Fecal bile acids in human infants and toddlers by age and breastfeeding status

Stool from children in a birth cohort was collected at 2.5, 6, 14 and 30 months of age and grouped by whether the child was still being breastfed. Bile acids were quantified with a targeted LC-MS/MS panel. The liver makes primary bile acids such as cholic and chenodeoxycholic acid and conjugates them with taurine or glycine. Gut bacteria then deconjugate them and convert them to secondary forms such as ursodeoxycholic acid, so fecal profiles follow how the microbiome matures.

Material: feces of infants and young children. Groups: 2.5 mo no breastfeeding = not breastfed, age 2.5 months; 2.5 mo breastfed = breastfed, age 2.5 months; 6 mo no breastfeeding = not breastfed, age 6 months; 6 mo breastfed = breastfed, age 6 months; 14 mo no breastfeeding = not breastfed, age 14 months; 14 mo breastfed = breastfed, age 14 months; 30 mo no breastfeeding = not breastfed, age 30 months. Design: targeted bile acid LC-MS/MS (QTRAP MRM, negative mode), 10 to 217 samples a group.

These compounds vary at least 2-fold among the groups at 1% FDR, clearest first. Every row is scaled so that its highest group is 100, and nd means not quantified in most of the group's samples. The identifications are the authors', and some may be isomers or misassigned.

Name,2.5 mo no breastfeeding,2.5 mo breastfed,6 mo no breastfeeding,6 mo breastfed,14 mo no breastfeeding,14 mo breastfed,30 mo no breastfeeding
Glycoursodeoxycholic acid,<1,6,14,6,78,100,82
Ursodeoxycholic acid,5,2,12,5,80,100,42
Taurohyocholic acid,51,100,10,22,7,8,2
Hyocholic acid,100,40,28,30,13,15,6
Cholic acid,100,54,46,48,49,52,6
beta-Muricholic acid,100,20,17,27,28,22,3
Tauroursodeoxycholic acid,39,10,25,11,100,70,36
omega-Muricholic acid,87,8,25,11,84,89,100
alpha-Muricholic acid,100,22,33,27,50,57,13
7-Ketodeoxycholic acid,100,31,38,50,52,44,14
Glycochenodeoxycholic acid,40,51,53,35,99,90,100
Tauro-beta-muricholic acid,100,21,22,18,86,51,20
Glycocholic acid,26,30,28,24,100,80,63
7-Oxohyodeoxycholic acid,100,17,26,16,14,8,14
Taurocholic acid,37,36,30,29,100,91,27
Chenodeoxycholic acid,100,62,55,57,41,41,37

Taurine-conjugated taurohyocholic acid is highest in breastfed infants at 2.5 months. Ursodeoxycholic acid and its glycine conjugate peak at 14 months and are low in the youngest infants. Unconjugated primary bile acids such as cholic, chenodeoxycholic and hyocholic acid peak in the non-breastfed 2.5-month group, but few infants were not breastfed at that age, feeding was not assigned at random, and fecal bile acids vary widely between children, so single infants may weigh heavily on group levels.